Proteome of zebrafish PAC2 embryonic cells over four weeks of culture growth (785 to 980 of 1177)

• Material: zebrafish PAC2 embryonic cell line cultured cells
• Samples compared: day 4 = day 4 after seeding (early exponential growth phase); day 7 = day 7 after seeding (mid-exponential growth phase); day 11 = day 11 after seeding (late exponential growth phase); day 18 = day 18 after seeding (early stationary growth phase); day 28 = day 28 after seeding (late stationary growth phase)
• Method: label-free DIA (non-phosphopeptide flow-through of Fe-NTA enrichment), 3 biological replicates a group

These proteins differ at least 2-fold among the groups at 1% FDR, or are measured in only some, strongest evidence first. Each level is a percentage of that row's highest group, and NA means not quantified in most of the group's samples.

• mrpl47 (Large ribosomal subunit protein uL29m)  day 4 = 100, day 7 = 97, day 11 = 73, day 18 = 40, day 28 = 51
• tmod4 (Sk-tropomodulin)  day 4 = 100, day 7 = 75, day 11 = 27, day 18 = NA, day 28 = NA
• nop14 (Nop14-like)  day 4 = 97, day 7 = 100, day 11 = 58, day 18 = 52, day 28 = 49
• A0A8M3B3B0  day 4 = 63, day 7 = 46, day 11 = 66, day 18 = 91, day 28 = 100
• hnrnpdl (Heterogeneous nuclear ribonucleoprotein D-like)  day 4 = 100, day 7 = 97, day 11 = 84, day 18 = 67, day 28 = 45
• aatf (Apoptosis-antagonizing transcription factor)  day 4 = 100, day 7 = 96, day 11 = 76, day 18 = 53, day 28 = 43
• nfia (Nuclear factor 1)  day 4 = 36, day 7 = 46, day 11 = 94, day 18 = 97, day 28 = 100
• si:ch211-243j20.2 (Uridine-cytidine kinase)  day 4 = 94, day 7 = 100, day 11 = 67, day 18 = 49, day 28 = 41
• A0A8M9Q0W5  day 4 = 100, day 7 = 92, day 11 = 39, day 18 = 51, day 28 = 55
• hdac4 (Histone deacetylase)  day 4 = 40, day 7 = 45, day 11 = 64, day 18 = 79, day 28 = 100
• tnpo2a (Transportin 2 (Importin 3, Karyopherin beta 2b))  day 4 = 100, day 7 = 96, day 11 = 68, day 18 = 52, day 28 = 45
• adam10a (Disintegrin and metalloproteinase domain-containing protein 10)  day 4 = 48, day 7 = 44, day 11 = 64, day 18 = 88, day 28 = 100
• dcakd (Dephospho-CoA kinase domain-containing protein)  day 4 = 46, day 7 = 32, day 11 = 61, day 18 = 71, day 28 = 100
• pcm1 (Pericentriolar material 1 protein)  day 4 = 99, day 7 = 100, day 11 = 100, day 18 = 58, day 28 = 37
• utp6 (U3 small nucleolar RNA-associated protein 6 homolog)  day 4 = 100, day 7 = 88, day 11 = 68, day 18 = 45, day 28 = 47
• ipo9 (Importin-9 isoform X1)  day 4 = 100, day 7 = 94, day 11 = 89, day 18 = 65, day 28 = 48
• pak1ip1 (p21-activated protein kinase-interacting protein 1-like)  day 4 = 91, day 7 = 100, day 11 = 67, day 18 = 51, day 28 = 42
• gca (Uncharacterized protein LOC449543)  day 4 = 49, day 7 = 65, day 11 = 65, day 18 = 93, day 28 = 100
• zbtb20 (Zinc finger and BTB domain-containing protein 20)  day 4 = 44, day 7 = 61, day 11 = 79, day 18 = 100, day 28 = 87
• mhc1uba (Major histocompatibility complex class I UBA precursor)  day 4 = 45, day 7 = 61, day 11 = 73, day 18 = 85, day 28 = 100
• smfn (Oligoribonuclease, mitochondrial)  day 4 = 69, day 7 = 100, day 11 = 57, day 18 = 38, day 28 = 40
• ralgps2 (Ral-A exchange factor RalGPS2)  day 4 = 46, day 7 = 45, day 11 = 36, day 18 = 80, day 28 = 100
• slc41a1 (Solute carrier family 41 member 1)  day 4 = 91, day 7 = 100, day 11 = 57, day 18 = 33, day 28 = 37
• glg1b (Golgi apparatus protein 1)  day 4 = 40, day 7 = 39, day 11 = 63, day 18 = 86, day 28 = 100
• ppm1f (Protein phosphatase 1F)  day 4 = 49, day 7 = 43, day 11 = 53, day 18 = 71, day 28 = 100
• rtca (RNA 3'-terminal phosphate cyclase)  day 4 = 100, day 7 = 64, day 11 = 50, day 18 = 46, day 28 = 43
• pld3 (5'-3' exonuclease PLD3)  day 4 = 47, day 7 = 34, day 11 = 52, day 18 = 100, day 28 = 96
• zwilch (Protein zwilch homolog)  day 4 = 76, day 7 = 100, day 11 = 56, day 18 = 38, day 28 = 31
• noc4l (Nucleolar complex protein 4 homolog)  day 4 = 100, day 7 = 84, day 11 = 59, day 18 = 42, day 28 = 43
• pdp1 ([Pyruvate dehydrogenase [acetyl-transferring]]-phosphatase 1, mitochondrial)  day 4 = 49, day 7 = 57, day 11 = 65, day 18 = 85, day 28 = 100
• tfb1m (rRNA adenine N(6)-methyltransferase)  day 4 = 100, day 7 = 88, day 11 = 58, day 18 = 32, day 28 = 46
• eed (Polycomb protein eed)  day 4 = 100, day 7 = 98, day 11 = 58, day 18 = 35, day 28 = 43
• mtmr4 (phosphatidylinositol-3,5-bisphosphate 3-phosphatase)  day 4 = 100, day 7 = 90, day 11 = 52, day 18 = 32, day 28 = 31
• mrpl30 (Large ribosomal subunit protein uL30m)  day 4 = 93, day 7 = 100, day 11 = 87, day 18 = 45, day 28 = 41
• asb3 (Ankyrin repeat and SOCS box protein 3)  day 4 = 100, day 7 = 84, day 11 = 73, day 18 = 40, day 28 = 34
• rbbp4 (Histone-binding protein RBBP4)  day 4 = 100, day 7 = 97, day 11 = 65, day 18 = 52, day 28 = 44
• c7a (Complement component C7)  day 4 = 49, day 7 = 57, day 11 = 87, day 18 = 95, day 28 = 100
• pgrmc2 (Membrane-associated progesterone receptor component 2)  day 4 = 42, day 7 = 43, day 11 = 72, day 18 = 88, day 28 = 100
• aak1a (non-specific serine/threonine protein kinase)  day 4 = 100, day 7 = 92, day 11 = 74, day 18 = 62, day 28 = 46
• ahr2 (Aryl hydrocarbon receptor)  day 4 = 49, day 7 = 61, day 11 = 85, day 18 = 100, day 28 = 95
• si:ch211-196c10.15 (Si:ch211-196c10.15)  day 4 = 100, day 7 = 94, day 11 = 45, day 18 = 32, day 28 = 43
• asns (Asparagine synthetase [glutamine-hydrolyzing])  day 4 = 100, day 7 = 81, day 11 = 76, day 18 = 51, day 28 = 46
• dennd4a (C-myc promoter-binding protein isoform X1)  day 4 = 64, day 7 = 100, day 11 = 82, day 18 = 39, day 28 = 44
• aar2 (Protein AAR2 homolog)  day 4 = 100, day 7 = 84, day 11 = 57, day 18 = 35, day 28 = 37
• ehbp1 (EH domain-binding protein 1 isoform X2)  day 4 = 40, day 7 = 46, day 11 = 73, day 18 = 96, day 28 = 100
• lsp1b (Lymphocyte specific protein 1 b isoform 1)  day 4 = 100, day 7 = 82, day 11 = 88, day 18 = 45, day 28 = 33
• mapk1 (Mitogen-activated protein kinase)  day 4 = 47, day 7 = 52, day 11 = 74, day 18 = 96, day 28 = 100
• jak1 (Tyrosine-protein kinase JAK1)  day 4 = 47, day 7 = 57, day 11 = 89, day 18 = 97, day 28 = 100
• arih2 (RBR-type E3 ubiquitin transferase)  day 4 = 100, day 7 = 100, day 11 = 70, day 18 = 56, day 28 = 42
• xrcc1 (DNA repair protein XRCC1)  day 4 = 100, day 7 = 100, day 11 = 66, day 18 = 50, day 28 = 45
• aqr (RNA helicase aquarius)  day 4 = 100, day 7 = 91, day 11 = 67, day 18 = 60, day 28 = 49
• ugt5c2 (UDP glucuronosyltransferase 5 family, polypeptide C2)  day 4 = 34, day 7 = 41, day 11 = 42, day 18 = 68, day 28 = 100
• sbds (Ribosome maturation protein SBDS)  day 4 = 79, day 7 = 100, day 11 = 69, day 18 = 42, day 28 = 37
• slc16a2 (Monocarboxylate transporter 8)  day 4 = 37, day 7 = 44, day 11 = 45, day 18 = 97, day 28 = 100
• trim35-20 (Tripartite motif containing 35-20 isoform 1)  day 4 = 50, day 7 = 37, day 11 = 54, day 18 = 83, day 28 = 100
• A0A8M6YY36  day 4 = 26, day 7 = 27, day 11 = 31, day 18 = 65, day 28 = 100
• hexd (beta-N-acetylhexosaminidase)  day 4 = 44, day 7 = 36, day 11 = 58, day 18 = 78, day 28 = 100
• atad1b (Outer mitochondrial transmembrane helix translocase)  day 4 = 90, day 7 = 100, day 11 = 72, day 18 = 46, day 28 = 52
• slc25a55a (Mitochondrial glutamate carrier 1)  day 4 = 100, day 7 = 61, day 11 = 35, day 18 = 41, day 28 = 51
• A0A8M9PCY4  day 4 = 43, day 7 = 54, day 11 = 68, day 18 = 93, day 28 = 100
• arhgap46a (Uncharacterized protein isoform X1)  day 4 = 100, day 7 = 90, day 11 = 41, day 18 = 57, day 28 = 55
• rbm19 (Probable RNA-binding protein 19)  day 4 = 100, day 7 = 93, day 11 = 68, day 18 = 47, day 28 = 47
• pold3 (DNA polymerase delta subunit 3)  day 4 = 92, day 7 = 100, day 11 = 70, day 18 = 40, day 28 = NA
• ero1a (ERO1-like protein alpha)  day 4 = 100, day 7 = 69, day 11 = 47, day 18 = 37, day 28 = 36
• rps6ka4 (Ribosomal protein S6 kinase)  day 4 = 43, day 7 = 48, day 11 = 66, day 18 = 86, day 28 = 100
• tfb2m (rRNA adenine N(6)-methyltransferase)  day 4 = 100, day 7 = 70, day 11 = NA, day 18 = 36, day 28 = 37
• abhd12 (Lysophosphatidylserine lipase ABHD12)  day 4 = 52, day 7 = 48, day 11 = 86, day 18 = 99, day 28 = 100
• grm7 (Metabotropic glutamate receptor 7)  day 4 = 66, day 7 = 57, day 11 = 38, day 18 = 87, day 28 = 100
• itgb1a (Integrin beta)  day 4 = 57, day 7 = 55, day 11 = 47, day 18 = 79, day 28 = 100
• ccdc25 (Coiled-coil domain-containing protein 25)  day 4 = 98, day 7 = 100, day 11 = 62, day 18 = 47, day 28 = 52
• ppp1r13l (Protein phosphatase 1, regulatory subunit 13-like)  day 4 = 44, day 7 = 68, day 11 = 93, day 18 = 94, day 28 = 100
• cct8 (T-complex protein 1 subunit theta)  day 4 = 100, day 7 = 89, day 11 = 62, day 18 = 49, day 28 = 52
• exd2 (Exonuclease 3'-5' domain-containing protein 2)  day 4 = 98, day 7 = 98, day 11 = 100, day 18 = 58, day 28 = 48
• fam234b (Family with sequence similarity 234 member B)  day 4 = 89, day 7 = 100, day 11 = 87, day 18 = 58, day 28 = 38
• atp1b3b (Sodium/potassium-transporting ATPase subunit beta)  day 4 = 95, day 7 = 100, day 11 = 68, day 18 = 45, day 28 = 53
• A0A8M9QDF7  day 4 = 100, day 7 = 66, day 11 = 46, day 18 = 44, day 28 = 66
• bcas3 (BCAS3 microtubule associated cell migration factor)  day 4 = 51, day 7 = 38, day 11 = 77, day 18 = 100, day 28 = 98
• rfc1 (Replication factor C subunit 1)  day 4 = 100, day 7 = 99, day 11 = 74, day 18 = 55, day 28 = 43
• gldc (glycine dehydrogenase (aminomethyl-transferring))  day 4 = 100, day 7 = 79, day 11 = 49, day 18 = 53, day 28 = 58
• larp4aa (La ribonucleoprotein 4Aa)  day 4 = 100, day 7 = 80, day 11 = 54, day 18 = 50, day 28 = 38
• P5436 (UPF0696 protein C11orf68 homolog)  day 4 = 46, day 7 = 41, day 11 = 50, day 18 = 80, day 28 = 100
• serpinb1l1 (Leukocyte elastase inhibitor)  day 4 = 51, day 7 = 47, day 11 = 67, day 18 = 86, day 28 = 100
• A0A8M6Z3C7  day 4 = NA, day 7 = 28, day 11 = 57, day 18 = 94, day 28 = 100
• slc6a16b (Transporter)  day 4 = 100, day 7 = 74, day 11 = 39, day 18 = 43, day 28 = 35
• nexn (Nexilin)  day 4 = 89, day 7 = 100, day 11 = 85, day 18 = 57, day 28 = 47
• gpt2 (alanine transaminase)  day 4 = 100, day 7 = 92, day 11 = 64, day 18 = 46, day 28 = 55
• rad18 (RING-type E3 ubiquitin transferase)  day 4 = 100, day 7 = 81, day 11 = 54, day 18 = 39, day 28 = 43
• chst6 (Sulfotransferase)  day 4 = 85, day 7 = 100, day 11 = 46, day 18 = 43, day 28 = 35
• A0A8M2BFC8  day 4 = 35, day 7 = 60, day 11 = 72, day 18 = 100, day 28 = 71
• alpl (Alkaline phosphatase)  day 4 = 65, day 7 = 79, day 11 = 38, day 18 = 66, day 28 = 100
• marcksa (Myristoylated alanine-rich C-kinase substrate)  day 4 = 69, day 7 = 100, day 11 = 64, day 18 = 40, day 28 = 35
• plod1a (Procollagen-lysine,2-oxoglutarate 5-dioxygenase 1)  day 4 = 48, day 7 = 48, day 11 = 51, day 18 = 86, day 28 = 100
• mrps25 (Small ribosomal subunit protein mS25)  day 4 = 100, day 7 = 99, day 11 = 67, day 18 = 46, day 28 = 50
• atrn (Attractin)  day 4 = 68, day 7 = 66, day 11 = 45, day 18 = 66, day 28 = 100
• eef2l2 (Elongation factor 2)  day 4 = 100, day 7 = 88, day 11 = 61, day 18 = 45, day 28 = 54
• esrra (Steroid hormone receptor ERR1 isoform X1)  day 4 = 100, day 7 = 85, day 11 = 55, day 18 = 45, day 28 = 40
• arhgef28a (Rho guanine nucleotide exchange factor 28 isoform X2)  day 4 = 100, day 7 = 100, day 11 = 77, day 18 = 62, day 28 = 48
• purab (Purine-rich element-binding protein Ab)  day 4 = 33, day 7 = 33, day 11 = 38, day 18 = 69, day 28 = 100
• crata (Carnitine O-acetyltransferase)  day 4 = 56, day 7 = 49, day 11 = 71, day 18 = 81, day 28 = 100
• osbpl6 (Oxysterol-binding protein)  day 4 = 51, day 7 = 46, day 11 = 64, day 18 = 100, day 28 = 83
• itga11a (Integrin alpha-11a isoform X1)  day 4 = NA, day 7 = NA, day 11 = 42, day 18 = 90, day 28 = 100
• itm2ba (Integral membrane protein 2)  day 4 = 50, day 7 = 58, day 11 = 82, day 18 = 84, day 28 = 100
• hltf (Helicase-like transcription factor)  day 4 = 81, day 7 = 100, day 11 = 96, day 18 = 58, day 28 = 42
• slc7a3b (Cationic amino acid transporter 3)  day 4 = 100, day 7 = 89, day 11 = 39, day 18 = 38, day 28 = NA
• dohh (Deoxyhypusine hydroxylase)  day 4 = 100, day 7 = 79, day 11 = 52, day 18 = 28, day 28 = 32
• slc4a2a (Anion exchange protein)  day 4 = 46, day 7 = 62, day 11 = 66, day 18 = 85, day 28 = 100
• myo1ea (Osteoclast-stimulating factor 1)  day 4 = 100, day 7 = 87, day 11 = 53, day 18 = 44, day 28 = 44
• cntfr (Ciliary neurotrophic factor receptor)  day 4 = 61, day 7 = 54, day 11 = 42, day 18 = 75, day 28 = 100
• rin3 (Ras and Rab interactor 3)  day 4 = 45, day 7 = 54, day 11 = 74, day 18 = 100, day 28 = 94
• sipa1l3 (Signal-induced proliferation-associated 1-like 3)  day 4 = 100, day 7 = 95, day 11 = 48, day 18 = 57, day 28 = 53
• ppic (Peptidyl-prolyl cis-trans isomerase)  day 4 = 36, day 7 = 30, day 11 = 36, day 18 = 71, day 28 = 100
• psmb12 (Proteasome subunit beta)  day 4 = 54, day 7 = 44, day 11 = 64, day 18 = 100, day 28 = 94
• stxbp2 (Syntaxin-binding protein 2)  day 4 = 89, day 7 = 100, day 11 = 82, day 18 = 45, day 28 = 48
• ugt5b1 (UDP glucuronosyltransferase 5 family polypeptide b1)  day 4 = 41, day 7 = 45, day 11 = 55, day 18 = 79, day 28 = 100
• sos1 (Son of sevenless homolog 1)  day 4 = 35, day 7 = 41, day 11 = 56, day 18 = 98, day 28 = 100
• noc2l (Nucleolar complex protein 2 homolog isoform X1)  day 4 = 100, day 7 = 96, day 11 = 67, day 18 = 50, day 28 = 50
• scn4ab (Sodium channel protein)  day 4 = NA, day 7 = NA, day 11 = 31, day 18 = 89, day 28 = 100
• s100u (S100 calcium-binding protein U)  day 4 = 40, day 7 = 45, day 11 = 54, day 18 = 72, day 28 = 100
• ptpn9a (Tyrosine-protein phosphatase non-receptor type 9)  day 4 = 53, day 7 = 49, day 11 = 43, day 18 = 81, day 28 = 100
• dtd2 (D-aminoacyl-tRNA deacylase 2)  day 4 = 100, day 7 = 86, day 11 = 91, day 18 = 54, day 28 = 38
• sntb2 (Beta-2-syntrophin)  day 4 = 48, day 7 = 45, day 11 = 70, day 18 = 83, day 28 = 100
• abcg2c (Broad substrate specificity ATP-binding cassette transporter ABCG2c isoform X1)  day 4 = 50, day 7 = 64, day 11 = 78, day 18 = 85, day 28 = 100
• supt16h (FACT complex subunit)  day 4 = 100, day 7 = 96, day 11 = 87, day 18 = 59, day 28 = 49
• A0A8M9P989  day 4 = 100, day 7 = 72, day 11 = 29, day 18 = 35, day 28 = 44
• fam20b (Glycosaminoglycan xylosylkinase)  day 4 = 40, day 7 = 49, day 11 = 57, day 18 = 79, day 28 = 100
• derl2 (Derlin)  day 4 = 32, day 7 = 68, day 11 = 53, day 18 = 74, day 28 = 100
• nrd1a (Nardilysin)  day 4 = 100, day 7 = 83, day 11 = 73, day 18 = 53, day 28 = 49
• ctsba (Cathepsin B)  day 4 = 31, day 7 = 39, day 11 = 45, day 18 = 56, day 28 = 100
• abcb6a (ATP-binding cassette sub-family B member 6)  day 4 = 57, day 7 = 47, day 11 = 65, day 18 = 87, day 28 = 100
• ruvbl1 (RuvB-like 1)  day 4 = 100, day 7 = 90, day 11 = 75, day 18 = 54, day 28 = 47
• coasy (Bifunctional coenzyme A synthase)  day 4 = 48, day 7 = 51, day 11 = 74, day 18 = 89, day 28 = 100
• nt5c2a (Cytosolic purine 5'-nucleotidase)  day 4 = 51, day 7 = 45, day 11 = 55, day 18 = 83, day 28 = 100
• zgc:153675 (Uncharacterized protein isoform X1)  day 4 = 42, day 7 = 56, day 11 = 91, day 18 = 100, day 28 = 82
• LOC100001114 (Microtubule-associated protein)  day 4 = 44, day 7 = 44, day 11 = 52, day 18 = 81, day 28 = 100
• abi1b (Zgc:153534)  day 4 = 100, day 7 = 89, day 11 = 67, day 18 = 50, day 28 = 43
• gnl3l (FLJ10613-like)  day 4 = 100, day 7 = 84, day 11 = 43, day 18 = 46, day 28 = 52
• mrps30 (39S ribosomal protein S30, mitochondrial)  day 4 = 100, day 7 = 98, day 11 = 73, day 18 = 49, day 28 = 56
• nsmce4a (Non-structural maintenance of chromosomes element 4)  day 4 = 100, day 7 = 71, day 11 = 76, day 18 = 52, day 28 = 41
• sel1l (Protein sel-1 homolog 1)  day 4 = 49, day 7 = 58, day 11 = 70, day 18 = 94, day 28 = 100
• tnfaip8l3 (Tumor necrosis factor alpha-induced protein 8-like protein 3)  day 4 = 30, day 7 = 37, day 11 = 40, day 18 = 69, day 28 = 100
• plk1 (Serine/threonine-protein kinase PLK)  day 4 = 100, day 7 = 79, day 11 = 32, day 18 = 49, day 28 = 32
• nolc1 (Nucleolar and coiled-body phosphoprotein 1)  day 4 = 96, day 7 = 100, day 11 = 61, day 18 = 52, day 28 = 48
• ece2b (endothelin-converting enzyme 1)  day 4 = 48, day 7 = 41, day 11 = 39, day 18 = 68, day 28 = 100
• glmp (Glycosylated lysosomal membrane protein)  day 4 = 50, day 7 = 37, day 11 = 38, day 18 = 81, day 28 = 100
• eif4g2b (Eukaryotic translation initiation factor 4 gamma 2)  day 4 = 100, day 7 = 84, day 11 = 63, day 18 = 46, day 28 = 45
• casp3b (Caspase-3)  day 4 = 100, day 7 = 86, day 11 = 78, day 18 = 31, day 28 = NA
• siae (Sialate O-acetylesterase precursor)  day 4 = 53, day 7 = 51, day 11 = 46, day 18 = 71, day 28 = 100
• rcbtb2 (RCC1 and BTB domain-containing protein 2)  day 4 = 41, day 7 = 31, day 11 = 65, day 18 = 100, day 28 = 100
• si:dkey-251i10.3 (Uncharacterized protein isoform X1)  day 4 = 100, day 7 = 88, day 11 = 56, day 18 = 50, day 28 = 50
• drg1 (Developmentally-regulated GTP-binding protein 1)  day 4 = 100, day 7 = 82, day 11 = 66, day 18 = 57, day 28 = 47
• dph1 (2-(3-amino-3-carboxypropyl)histidine synthase subunit 1)  day 4 = 100, day 7 = 84, day 11 = 62, day 18 = 49, day 28 = 46
• fkbp1ab (peptidylprolyl isomerase)  day 4 = 45, day 7 = 62, day 11 = 99, day 18 = 100, day 28 = 96
• mettl2a (tRNA N(3)-cytidine methyltransferase METTL2)  day 4 = 100, day 7 = 81, day 11 = 62, day 18 = 40, day 28 = 37
• slc25a19 (Mitochondrial thiamine pyrophosphate carrier)  day 4 = 100, day 7 = 75, day 11 = 55, day 18 = 43, day 28 = 40
• hars (Histidine--tRNA ligase)  day 4 = 100, day 7 = 92, day 11 = 80, day 18 = 58, day 28 = 49
• fuca1.2 (Alpha-L-fucosidase)  day 4 = 58, day 7 = 42, day 11 = 52, day 18 = 80, day 28 = 100
• dhx40 (Probable ATP-dependent RNA helicase DHX40)  day 4 = 100, day 7 = 88, day 11 = 88, day 18 = 54, day 28 = 48
• rnf123 (E3 ubiquitin-protein ligase RNF123)  day 4 = 38, day 7 = 53, day 11 = 71, day 18 = 98, day 28 = 100
• wdr37 (WD repeat-containing protein 37)  day 4 = 48, day 7 = 44, day 11 = 59, day 18 = 82, day 28 = 100
• si:ch211-91p5.3 (Si:ch211-91p5.3)  day 4 = 50, day 7 = 40, day 11 = 61, day 18 = 100, day 28 = 99
• gnpnat1 (Glucosamine 6-phosphate N-acetyltransferase)  day 4 = 100, day 7 = 97, day 11 = 85, day 18 = 50, day 28 = 37
• oxsm (3-oxoacyl-[acyl-carrier-protein] synthase)  day 4 = 31, day 7 = 39, day 11 = 56, day 18 = 98, day 28 = 100
• xylt2 (Xylosyltransferase 2)  day 4 = 43, day 7 = 60, day 11 = 82, day 18 = 100, day 28 = 93
• rpe (Ribulose-phosphate 3-epimerase)  day 4 = 56, day 7 = 47, day 11 = 63, day 18 = 92, day 28 = 100
• plxna3 (Plexin A3)  day 4 = 48, day 7 = 49, day 11 = 59, day 18 = 70, day 28 = 100
• cavin2a (Caveolae-associated protein 2a)  day 4 = 100, day 7 = 73, day 11 = 63, day 18 = 41, day 28 = 31
• uckl1b (Uridine-cytidine kinase)  day 4 = 94, day 7 = 100, day 11 = 63, day 18 = 48, day 28 = 53
• slc23a2 (Solute carrier family 23 member 2)  day 4 = 92, day 7 = 100, day 11 = 31, day 18 = NA, day 28 = 76
• smtnl (Actin-binding vascular maintenance protein)  day 4 = 94, day 7 = 87, day 11 = 100, day 18 = 60, day 28 = 45
• rbl2 (Retinoblastoma-like protein 2 isoform X3)  day 4 = NA, day 7 = 36, day 11 = 74, day 18 = 100, day 28 = 98
• si:ch211-105c13.3 (Si:ch211-105c13.3)  day 4 = 43, day 7 = 52, day 11 = 59, day 18 = 76, day 28 = 100
• zgc:112255 (Uncharacterized protein C1orf50 homolog)  day 4 = 100, day 7 = 68, day 11 = 38, day 18 = NA, day 28 = 36
• spats2 (Spermatogenesis-associated serine-rich protein 2)  day 4 = 89, day 7 = 100, day 11 = 68, day 18 = 52, day 28 = 48
• acss3 (Acyl-CoA synthetase short-chain family member 3, mitochondrial)  day 4 = 31, day 7 = 35, day 11 = 60, day 18 = 63, day 28 = 100
• ago1 (Protein argonaute-1)  day 4 = 48, day 7 = 51, day 11 = 64, day 18 = 79, day 28 = 100
• rilp (RILP-like protein 2)  day 4 = 56, day 7 = 46, day 11 = 68, day 18 = 93, day 28 = 100
• spag7 (Sperm-associated antigen 7 homolog)  day 4 = 89, day 7 = 100, day 11 = 99, day 18 = 47, day 28 = 47
• tktb (transketolase)  day 4 = 100, day 7 = 82, day 11 = 75, day 18 = 47, day 28 = 48
• rpf1 (Ribosome production factor 1)  day 4 = 88, day 7 = 100, day 11 = 88, day 18 = 58, day 28 = 45
• grwd1 (Glutamate-rich WD repeat-containing protein 1)  day 4 = 100, day 7 = 82, day 11 = 54, day 18 = 49, day 28 = 48
• bysl (Bystin)  day 4 = 100, day 7 = 80, day 11 = 59, day 18 = 39, day 28 = 44
• nrcama (Neural cell adhesion molecule L1)  day 4 = 100, day 7 = 59, day 11 = 39, day 18 = NA, day 28 = NA
• wrn (DNA 3'-5' helicase)  day 4 = 100, day 7 = 80, day 11 = 81, day 18 = 52, day 28 = 41
• ddah2 (Dimethylarginine dimethylaminohydrolase 2)  day 4 = 47, day 7 = 52, day 11 = 65, day 18 = 76, day 28 = 100
• fah (Fumarylacetoacetase)  day 4 = 64, day 7 = 49, day 11 = 81, day 18 = 100, day 28 = 93
• fam114a1 (Fam114a1 protein)  day 4 = 49, day 7 = 45, day 11 = 67, day 18 = 79, day 28 = 100
• A0A8M2BJF5  day 4 = 57, day 7 = 50, day 11 = 70, day 18 = 100, day 28 = 90
• naglu (Alpha-N-acetylglucosaminidase)  day 4 = 40, day 7 = 38, day 11 = 49, day 18 = 63, day 28 = 100
• psph (Phosphoserine phosphatase)  day 4 = 95, day 7 = 100, day 11 = 86, day 18 = 62, day 28 = 48
• phykpl (5-phosphohydroxy-L-lysine phospho-lyase)  day 4 = 44, day 7 = 40, day 11 = 64, day 18 = 91, day 28 = 100
• yme1l1a (ATP-dependent zinc metalloprotease YME1L1)  day 4 = 100, day 7 = 79, day 11 = 33, day 18 = NA, day 28 = 37
• si:zfos-364h11.1 (NLR family CARD domain-containing protein 3 isoform X2)  day 4 = 56, day 7 = 32, day 11 = 51, day 18 = 85, day 28 = 100
• me3 (Malic enzyme)  day 4 = 57, day 7 = 48, day 11 = 66, day 18 = 89, day 28 = 100
• sun2 (SUN domain-containing protein 2)  day 4 = 100, day 7 = 99, day 11 = 59, day 18 = 49, day 28 = 45
• A0A8M3AJC2  day 4 = 100, day 7 = 73, day 11 = 55, day 18 = 46, day 28 = 56
• dock8 (Dedicator of cytokinesis protein 8 isoform X2)  day 4 = 31, day 7 = 42, day 11 = 50, day 18 = 98, day 28 = 100